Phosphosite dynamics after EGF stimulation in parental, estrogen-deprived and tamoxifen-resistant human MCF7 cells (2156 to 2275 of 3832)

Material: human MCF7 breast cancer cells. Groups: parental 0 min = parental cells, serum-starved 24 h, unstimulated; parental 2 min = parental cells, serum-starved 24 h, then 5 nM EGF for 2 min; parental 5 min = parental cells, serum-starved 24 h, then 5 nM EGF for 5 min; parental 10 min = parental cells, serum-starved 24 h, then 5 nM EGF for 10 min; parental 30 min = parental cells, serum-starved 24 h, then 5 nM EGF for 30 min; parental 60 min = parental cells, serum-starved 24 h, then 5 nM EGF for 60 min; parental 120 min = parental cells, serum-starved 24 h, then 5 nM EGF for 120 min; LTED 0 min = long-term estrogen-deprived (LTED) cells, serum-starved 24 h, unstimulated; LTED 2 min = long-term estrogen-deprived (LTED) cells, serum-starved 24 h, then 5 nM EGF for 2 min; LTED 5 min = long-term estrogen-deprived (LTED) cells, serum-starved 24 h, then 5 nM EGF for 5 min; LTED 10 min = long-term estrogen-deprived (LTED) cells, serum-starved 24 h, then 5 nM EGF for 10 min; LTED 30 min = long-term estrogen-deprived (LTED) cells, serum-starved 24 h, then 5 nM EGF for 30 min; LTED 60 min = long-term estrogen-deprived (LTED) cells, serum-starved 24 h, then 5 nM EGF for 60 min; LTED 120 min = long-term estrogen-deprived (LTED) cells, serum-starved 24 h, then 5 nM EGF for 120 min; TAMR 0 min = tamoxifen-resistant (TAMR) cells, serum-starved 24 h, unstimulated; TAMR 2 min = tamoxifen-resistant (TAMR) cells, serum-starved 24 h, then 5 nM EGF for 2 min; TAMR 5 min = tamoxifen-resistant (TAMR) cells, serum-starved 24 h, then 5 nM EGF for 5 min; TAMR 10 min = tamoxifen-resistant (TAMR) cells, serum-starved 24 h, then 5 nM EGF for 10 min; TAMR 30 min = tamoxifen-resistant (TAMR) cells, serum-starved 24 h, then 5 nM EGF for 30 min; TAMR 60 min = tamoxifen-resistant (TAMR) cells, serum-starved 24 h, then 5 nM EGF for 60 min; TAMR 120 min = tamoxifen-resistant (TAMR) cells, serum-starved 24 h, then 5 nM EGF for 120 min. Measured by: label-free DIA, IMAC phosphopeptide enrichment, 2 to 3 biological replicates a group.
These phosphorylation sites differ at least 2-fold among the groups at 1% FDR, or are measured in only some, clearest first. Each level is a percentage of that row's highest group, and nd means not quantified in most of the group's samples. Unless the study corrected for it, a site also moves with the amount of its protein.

gene name,residue,accession,description,parental 0 min,parental 2 min,parental 5 min,parental 10 min,parental 30 min,parental 60 min,parental 120 min,LTED 0 min,LTED 2 min,LTED 5 min,LTED 10 min,LTED 30 min,LTED 60 min,LTED 120 min,TAMR 0 min,TAMR 2 min,TAMR 5 min,TAMR 10 min,TAMR 30 min,TAMR 60 min,TAMR 120 min
BRAF,S446,P15056,Serine/threonine-protein kinase B-raf,30,31,32,29,34,30,25,90,87,77,96,94,100,100,43,51,46,40,46,49,43
CTDP1,S839,Q9Y5B0,RNA polymerase II subunit A C-terminal domain phosphatase,43,65,80,90,65,63,52,27,24,34,44,39,48,26,58,66,92,100,84,80,75
VDAC1,S104,P21796,Non-selective voltage-gated ion channel VDAC1,60,67,64,60,61,59,49,31,29,27,31,18,30,29,100,76,77,77,76,83,67
MIA2,S1202,Q96PC5,Melanoma inhibitory activity protein 2,17,20,30,23,31,22,17,nd,100,77,73,81,nd,nd,32,28,29,17,12,25,13
TCOF1,S1376,Q13428,Treacle protein,34,31,36,31,42,33,31,21,20,30,14,21,18,14,92,93,65,68,82,100,70
ATAD5,S1244,Q96QE3,ATPase family AAA domain-containing protein 5,94,85,nd,62,73,70,63,93,100,71,76,74,93,93,45,6,nd,nd,nd,nd,nd
ZSWIM8,S1130,A7E2V4,Zinc finger SWIM domain-containing protein 8,89,97,89,77,100,99,87,56,54,53,48,45,50,51,49,22,25,25,27,51,53
ACKR3,S350,P25106,Atypical chemokine receptor 3,22,21,nd,20,18,18,18,86,92,80,77,67,82,100,nd,nd,nd,nd,nd,nd,nd
HERC2,S1601,O95714,E3 ubiquitin-protein ligase HERC2,22,28,22,47,40,35,30,61,78,74,93,100,97,99,23,25,33,34,50,65,50
CENPK,S194,Q9BS16,Centromere protein K,47,42,49,42,48,53,50,85,76,65,90,68,83,100,22,31,39,24,27,19,19
EIF4B,S597,P23588,Eukaryotic translation initiation factor 4B,45,32,29,34,24,34,36,65,25,32,18,24,31,34,40,100,75,20,15,9,23
RASEF,S393,Q8IZ41,Ras and EF-hand domain-containing protein,40,31,25,26,31,24,39,92,83,82,88,98,82,100,23,12,nd,nd,nd,nd,26
MED26,S334,O95402,Mediator of RNA polymerase II transcription subunit 26,nd,62,70,12,nd,nd,nd,71,nd,nd,100,71,nd,84,nd,nd,nd,9,nd,nd,nd
CHMP7,S417,Q8WUX9,Charged multivesicular body protein 7,37,30,32,35,38,33,38,78,61,70,99,78,100,89,53,52,69,49,72,64,57
ABCC5,S14,O15440,ATP-binding cassette sub-family C member 5,25,34,39,37,37,24,29,58,83,90,100,84,65,67,47,48,54,73,51,55,42
CLTC,S1167,Q00610,Clathrin heavy chain 1,nd,nd,nd,nd,nd,18,17,nd,30,29,41,nd,36,46,53,70,66,85,95,100,95
PAPOLG,S648,Q9BWT3,Poly(A) polymerase gamma,78,86,79,76,nd,100,99,nd,nd,nd,nd,nd,nd,8,95,83,16,97,67,nd,82
FNBP4,S18,Q8N3X1,Formin-binding protein 4,82,79,63,70,71,66,73,40,40,39,37,40,40,41,100,93,90,88,94,100,97
NCOR2,S1251,Q9Y618,Nuclear receptor corepressor 2,52,56,51,48,44,51,52,24,54,21,27,20,17,26,25,100,28,21,19,17,20
SHROOM3,S439 and/or S443,Q8TF72,Protein Shroom3,95,100,84,76,99,97,92,22,24,21,19,21,21,20,61,53,45,41,47,45,53
TBX3,S432,O15119,T-box transcription factor TBX3,nd,nd,nd,nd,nd,nd,10,23,nd,nd,12,nd,nd,nd,100,nd,94,80,67,nd,89
CASZ1,S1410,Q86V15,Zinc finger protein castor homolog 1,38,29,62,51,53,63,52,100,81,87,79,69,70,83,24,28,24,18,18,13,19
DDX39B,S41,Q13838,Spliceosome RNA helicase DDX39B,12,9,27,18,33,36,13,100,74,64,94,87,92,88,32,47,50,43,46,35,30
SEC16A,S122,O15027,Protein transport protein Sec16A,100,78,79,69,51,58,52,16,13,10,15,9,nd,nd,20,nd,nd,nd,nd,nd,nd
GIGYF2,S593,Q6Y7W6,GRB10-interacting GYF protein 2,8,12,23,47,31,50,10,14,9,20,62,93,100,39,8,13,54,40,30,35,20
AKAP13,S1559,Q12802,A-kinase anchor protein 13,89,100,77,71,97,75,80,73,63,76,67,77,75,74,nd,24,nd,23,23,nd,28
GNL3L,S465,Q9NVN8,Guanine nucleotide-binding protein-like 3-like protein,80,68,77,93,70,68,75,41,44,45,56,45,44,41,88,76,100,92,97,92,76
IWS1,S720,Q96ST2,Protein IWS1 homolog,nd,nd,55,58,nd,19,nd,nd,nd,43,76,51,85,23,nd,48,87,100,67,32,15
SLC2A13,S645,Q96QE2,Proton myo-inositol cotransporter,96,97,91,84,99,100,96,nd,nd,nd,nd,nd,nd,nd,52,51,46,38,43,48,55
EEPD1,S173,Q7L9B9,Endonuclease/exonuclease/phosphatase family domain-containing protein 1,91,83,78,82,100,81,83,37,35,25,31,26,33,37,79,79,66,64,69,79,64
BRME1,S476,Q0VDD7,Break repair meiotic recombinase recruitment factor 1,nd,25,23,nd,nd,18,23,72,100,76,71,78,74,67,nd,18,21,23,28,21,36
HERC2,S1588,O95714,E3 ubiquitin-protein ligase HERC2,21,31,49,49,58,40,36,44,51,53,72,91,100,73,8,13,38,42,35,31,31
ZNRF2,S151,Q8NHG8,E3 ubiquitin-protein ligase ZNRF2,98,98,89,94,78,100,78,45,42,51,50,75,77,45,20,14,17,27,28,27,23
FLNA,S2510,P21333,Filamin-A,nd,nd,nd,nd,nd,nd,nd,95,100,74,40,71,80,71,nd,14,15,12,nd,nd,17
PCM1,S960,Q15154,Pericentriolar material 1 protein,36,40,39,35,36,34,41,38,41,40,37,35,42,40,100,100,77,76,83,88,85
WNK1,S185,Q9H4A3,Serine/threonine-protein kinase WNK1,100,91,56,66,87,88,69,28,24,25,25,22,25,33,30,20,26,25,26,27,31
FAM53B,S179,Q14153,Protein FAM53B,48,47,59,53,75,26,64,74,71,76,84,100,84,93,37,33,nd,8,35,nd,15
TFRC,S24,P02786,Transferrin receptor protein 1,nd,nd,nd,nd,nd,nd,13,32,31,56,31,23,33,28,42,100,90,49,33,27,30
MAP3K20,S727,Q9NYL2,Mitogen-activated protein kinase kinase kinase 20,35,73,38,38,46,41,40,88,100,78,74,68,74,73,23,15,23,23,13,11,14
PTMS,S13,P20962,Parathymosin,17,nd,22,nd,nd,nd,nd,nd,nd,26,30,32,nd,nd,80,58,75,100,70,63,45
NCL,T367,P19338,Nucleolin,35,43,48,30,38,31,32,82,90,86,88,83,92,100,45,44,50,47,35,44,42
MKI67,S127,P46013,Proliferation marker protein Ki-67,nd,nd,nd,45,nd,nd,9,14,17,42,70,31,23,25,16,24,48,100,90,52,16
SETDB1,S1066,Q15047,Histone-lysine N-methyltransferase SETDB1,82,81,61,64,72,98,100,49,63,44,54,45,63,66,46,33,34,37,32,42,39
CNKSR3,S466,Q6P9H4,Connector enhancer of kinase suppressor of ras 3,77,79,100,69,75,90,80,nd,18,33,nd,18,34,37,27,45,53,53,nd,nd,49
PRKRA,T20,O75569,Interferon-inducible double-stranded RNA-dependent protein kinase activator A,nd,12,8,10,18,nd,nd,12,12,9,nd,11,nd,nd,nd,nd,nd,99,100,17,nd
MAPT,S411,P10636,Microtubule-associated protein tau,41,49,47,46,51,40,41,75,68,79,78,90,85,100,27,35,45,44,29,51,43
CPD,T1368,O75976,Carboxypeptidase D,57,80,83,85,81,83,74,34,22,20,25,30,27,24,86,100,85,53,69,74,78
WHAMM,S181,Q8TF30,"WASP homolog-associated protein with actin, membranes and microtubules",84,78,66,63,91,97,100,29,33,21,38,37,20,37,nd,29,41,41,27,31,51
CETN2,S20,P41208,Centrin-2,48,43,43,42,41,45,43,100,96,95,84,96,89,89,75,72,69,67,70,75,78
TLK2,S73,Q86UE8,Serine/threonine-protein kinase tousled-like 2,nd,13,43,23,8,nd,9,15,55,59,44,7,22,26,45,17,34,100,10,nd,15
BRIP1,S956,Q9BX63,Fanconi anemia group J protein,74,57,74,63,54,70,81,87,90,90,100,76,80,88,40,27,29,36,26,28,23
C2CD5,S852,Q86YS7,C2 domain-containing protein 5,87,100,63,93,83,73,81,56,61,56,62,63,61,82,29,27,30,29,32,34,33
DENND4C,S1184,Q5VZ89,DENN domain-containing protein 4C,nd,22,nd,nd,16,22,17,49,66,71,45,59,41,55,74,100,84,70,64,75,55
MTDH,S308,Q86UE4,Protein LYRIC,30,33,36,26,39,36,30,77,85,68,53,63,67,100,nd,24,18,23,27,20,28
TMEM106B,S33,Q9NUM4,Transmembrane protein 106B,57,98,100,45,25,69,61,12,13,13,23,15,20,14,14,19,32,15,11,nd,nd
DAB2IP,S1108,Q5VWQ8,Disabled homolog 2-interacting protein,nd,nd,nd,16,nd,nd,nd,nd,nd,nd,nd,nd,nd,nd,55,100,77,65,45,38,33
FAM83H,S850,Q6ZRV2,Protein FAM83H,15,18,76,44,26,21,13,18,35,62,100,47,55,nd,nd,24,nd,nd,nd,nd,nd
CELSR1,S2871,Q9NYQ6,Cadherin EGF LAG seven-pass G-type receptor 1,91,100,45,100,52,93,94,nd,11,nd,28,nd,nd,nd,nd,nd,nd,27,30,29,34
WDR59,S822,Q6PJI9,GATOR2 complex protein WDR59,30,26,27,35,33,34,35,92,100,75,53,94,87,96,33,28,22,27,nd,15,33
MTMR12,S564,Q9C0I1,Myotubularin-related protein 12,33,20,16,26,22,23,16,68,90,59,62,55,76,56,54,100,64,46,47,54,58
CD276,S523,Q5ZPR3,CD276 antigen,47,48,47,52,67,50,33,65,67,76,70,100,73,93,35,20,19,19,nd,65,28
IGF2R,S2479,P11717,Cation-independent mannose-6-phosphate receptor,27,20,31,47,23,17,20,28,20,47,47,30,28,18,19,71,100,65,32,21,15
PNPLA2,S404,Q96AD5,Patatin-like phospholipase domain-containing protein 2,28,36,25,28,32,39,26,80,90,72,93,87,100,99,30,46,39,30,31,26,32
GPHN,S188,Q9NQX3,Gephyrin,29,32,35,50,64,54,52,71,65,84,90,96,100,100,23,27,48,54,66,68,69
GAS2L1,T334,Q99501,GAS2-like protein 1,100,98,83,90,77,100,90,97,96,91,75,66,73,72,18,15,29,35,14,14,18
MDC1,S376,Q14676,Mediator of DNA damage checkpoint protein 1,47,59,48,42,49,47,44,40,37,35,40,36,37,37,100,75,79,90,85,87,89
SHCBP1,S42,Q8NEM2,SHC SH2 domain-binding protein 1,13,nd,nd,nd,nd,nd,nd,22,21,25,20,26,nd,14,81,57,33,100,58,49,63
RNF25,S450,Q96BH1,E3 ubiquitin-protein ligase RNF25,47,45,52,55,47,41,56,38,33,62,65,44,38,40,65,84,100,96,68,61,51
CIAPIN1,S272,Q6FI81,Anamorsin,24,37,35,26,nd,23,25,nd,nd,36,49,39,30,25,46,78,100,93,57,51,56
PLEKHF2,S16,Q9H8W4,Pleckstrin homology domain-containing family F member 2,26,24,24,20,17,25,25,78,85,80,100,83,95,93,22,48,63,44,37,29,35
GIT1,S561,Q9Y2X7,ARF GTPase-activating protein GIT1,11,30,41,nd,nd,17,13,nd,48,67,nd,nd,45,28,35,83,100,45,nd,nd,30
COBLL1,S344,Q53SF7,Cordon-bleu protein-like 1,nd,nd,nd,nd,nd,nd,nd,nd,62,53,32,18,nd,nd,46,85,100,81,61,57,51
NIBAN2,S696,Q96TA1,Protein Niban 2,11,19,32,38,38,21,12,19,29,55,61,78,60,24,29,27,99,89,100,68,37
CLASP1,S1196,Q7Z460,CLIP-associating protein 1,79,77,67,69,100,71,100,89,69,52,69,82,80,95,49,31,23,38,39,41,37
ARFGEF3,S636,Q5TH69,Brefeldin A-inhibited guanine nucleotide-exchange protein 3,11,nd,nd,7,9,12,nd,63,100,84,47,43,39,52,nd,57,23,17,9,16,12
MACF1,S4521,Q9UPN3,"Microtubule-actin cross-linking factor 1, isoforms 1/2/3/4/5",53,52,45,40,42,44,43,97,100,92,91,91,89,95,47,42,46,39,38,39,36
TRIP10,S296,Q15642,Cdc42-interacting protein 4,33,33,38,40,32,34,33,41,32,33,23,44,31,27,80,66,61,85,97,68,100
ZFHX3,S1204,Q15911,Zinc finger homeobox protein 3,13,35,44,34,19,43,nd,96,64,100,100,93,95,84,30,31,25,nd,nd,22,31
ARFGEF3,S632,Q5TH69,Brefeldin A-inhibited guanine nucleotide-exchange protein 3,11,nd,nd,7,9,12,nd,63,100,84,47,43,39,52,nd,57,23,17,9,16,12
HNRNPAB,S81,Q99729,Heterogeneous nuclear ribonucleoprotein A/B,nd,nd,nd,nd,nd,nd,nd,8,nd,5,nd,nd,nd,nd,100,37,48,38,33,62,34
PLCH1,S1318,Q4KWH8,"1-phosphatidylinositol 4,5-bisphosphate phosphodiesterase eta-1",6,nd,7,11,7,5,7,22,15,60,100,17,53,66,5,7,13,45,14,38,nd
PLEKHN1,S559,Q494U1,Pleckstrin homology domain-containing family N member 1,100,77,62,62,89,85,88,55,49,37,31,44,43,57,49,30,35,29,36,37,48
EVL,S331,Q9UI08,Ena/VASP-like protein,100,89,64,78,76,77,72,85,73,67,63,65,67,69,36,20,31,21,16,14,10
SMARCA4,S1521,P51532,SWI/SNF-related matrix-associated actin-dependent regulator of chromatin subfamily A member 4,90,95,79,82,100,76,94,48,46,43,55,50,67,76,37,21,20,21,27,nd,35
TJP3,S319,O95049,Tight junction protein ZO-3,82,74,66,71,60,57,63,48,38,39,43,39,34,40,100,88,64,87,82,81,86
EXOC4,S17,Q96A65,Exocyst complex component 4,nd,nd,nd,nd,nd,nd,nd,nd,9,nd,34,24,nd,nd,nd,36,100,52,36,nd,nd
ZNF106,S1302,Q9H2Y7,Zinc finger protein 106,86,100,88,83,95,80,100,35,33,33,30,34,31,49,32,23,29,23,36,34,38
OSBPL5,S312,Q9H0X9,Oxysterol-binding protein-related protein 5,66,55,94,100,55,46,70,26,26,24,27,22,21,18,21,27,25,36,20,17,24
MAP2,T1605,P11137,Microtubule-associated protein 2,nd,nd,nd,nd,nd,9,nd,100,56,72,79,92,98,80,nd,nd,nd,nd,nd,nd,nd
PPP1R12B,S687,O60237,Protein phosphatase 1 regulatory subunit 12B,65,69,65,23,19,21,58,13,28,27,28,22,13,9,100,50,73,84,26,84,29
ATRX,S788,P46100,Transcriptional regulator ATRX,100,100,58,nd,58,70,93,55,57,30,18,nd,nd,41,55,38,nd,nd,nd,nd,36
METTL3,S219,Q86U44,N(6)-adenosine-methyltransferase catalytic subunit METTL3,35,37,40,71,69,48,40,34,32,43,63,100,89,74,32,33,54,54,83,67,45
CCDC88C,S1887,Q9P219,Protein Daple,13,24,nd,15,25,27,34,49,68,65,74,68,61,83,75,100,81,75,91,78,63
RBM34,S28,P42696,RNA-binding protein 34,100,66,42,24,44,52,62,70,69,47,16,22,28,39,66,34,13,15,21,25,52
HUWE1,S3127,Q7Z6Z7,E3 ubiquitin-protein ligase HUWE1,79,75,77,72,74,80,88,72,77,79,82,71,78,100,41,50,48,45,34,31,33
ITPR3,S2670,Q14573,"Inositol 1,4,5-trisphosphate-gated calcium channel ITPR3",34,47,33,28,45,44,39,55,55,52,55,51,52,47,91,91,90,97,92,86,100
TOP2B,T1292,Q02880,DNA topoisomerase 2-beta,nd,nd,18,33,nd,nd,nd,nd,15,46,80,58,nd,nd,nd,100,85,78,33,nd,11
CCNYL1,S105,Q8N7R7,Cyclin-Y-like protein 1,25,26,26,30,29,23,22,91,77,94,100,92,88,87,51,71,65,59,64,64,51
CEP170B,T542,Q9Y4F5,Centrosomal protein of 170 kDa protein B,nd,nd,nd,nd,nd,nd,nd,nd,nd,63,100,77,nd,nd,nd,6,nd,nd,nd,nd,nd
RAB8A,S185,P61006,Ras-related protein Rab-8A,36,9,37,32,38,34,30,33,8,7,42,44,43,9,85,100,93,87,86,71,78
MTMR12,S699,Q9C0I1,Myotubularin-related protein 12,nd,nd,11,nd,nd,nd,nd,39,76,100,89,60,80,44,14,42,98,44,35,23,32
STAU2,S416,Q9NUL3,Double-stranded RNA-binding protein Staufen homolog 2,41,27,48,18,45,42,45,73,89,83,63,100,99,80,22,48,43,22,39,18,16
BAHCC1,S1141,Q9P281,BAH and coiled-coil domain-containing protein 1,88,86,65,100,88,74,80,41,30,32,33,27,25,22,7,26,42,28,17,23,21
EXOC2,S426,Q96KP1,Exocyst complex component 2,59,47,56,40,43,51,50,90,69,64,94,81,100,98,20,30,33,18,20,28,35
PLCG1,S1221,P19174,"1-phosphatidylinositol 4,5-bisphosphate phosphodiesterase gamma-1",38,44,51,48,53,52,46,55,61,69,78,88,100,89,16,17,34,35,36,35,28
RB1CC1,S261,Q8TDY2,RB1-inducible coiled-coil protein 1,39,54,46,42,47,34,35,40,65,100,37,41,28,34,25,16,16,28,18,20,30
PKP2,S82,Q99959,Plakophilin-2,39,38,40,40,43,54,53,30,33,28,36,35,34,33,95,81,68,90,88,100,93
PCIF1,S116,Q9H4Z3,mRNA (2'-O-methyladenosine-N(6)-)-methyltransferase,9,9,60,33,55,43,39,60,68,69,77,96,100,95,39,42,49,44,52,54,47
CELSR1,S2982,Q9NYQ6,Cadherin EGF LAG seven-pass G-type receptor 1,36,33,100,84,51,53,38,8,20,29,35,9,nd,nd,8,13,47,40,18,23,7
CNNM1,S729,Q9NRU3,Metal transporter CNNM1,26,31,21,nd,25,32,24,nd,nd,nd,nd,nd,nd,nd,42,60,56,75,77,100,85
GATA3,S162,P23771,Trans-acting T-cell-specific transcription factor GATA-3,100,91,73,73,76,66,69,89,94,75,79,65,69,71,22,12,28,12,22,17,22
ATG4B,S34,Q9Y4P1,Cysteine protease ATG4B,55,60,56,56,59,60,45,100,27,65,70,75,68,76,29,14,7,39,45,47,53
MFF,S157,Q9GZY8,Mitochondrial fission factor,38,37,42,50,57,57,39,20,39,52,49,50,58,36,86,85,81,100,93,95,75
PDS5B,S1257,Q9NTI5,Sister chromatid cohesion protein PDS5 homolog B,23,28,43,56,59,47,36,56,58,65,100,93,81,71,35,59,68,77,89,89,62
PRRC2C,S779,Q9Y520,Protein PRRC2C,76,73,67,71,76,72,62,100,88,66,88,60,87,60,40,33,41,35,35,32,23
NPAT,S207,Q14207,Protein NPAT,82,84,88,86,85,100,99,85,83,75,81,85,86,85,55,37,39,49,42,49,45
PABIR2,S58,Q7Z309,PABIR family member 2,11,20,12,14,11,6,10,76,100,50,29,50,27,29,53,47,18,54,37,19,54
ANAPC1,S563,Q9H1A4,Anaphase-promoting complex subunit 1,78,70,66,70,65,64,100,75,74,65,43,50,64,70,27,24,25,32,nd,23,31
CIRBP,S163,Q14011,Cold-inducible RNA-binding protein,nd,nd,18,15,nd,7,nd,83,83,60,87,47,78,79,53,100,65,41,36,15,nd
SRSF6,T146,Q13247,Serine/arginine-rich splicing factor 6,27,39,38,38,38,36,38,45,44,54,66,46,51,53,92,91,69,91,88,100,74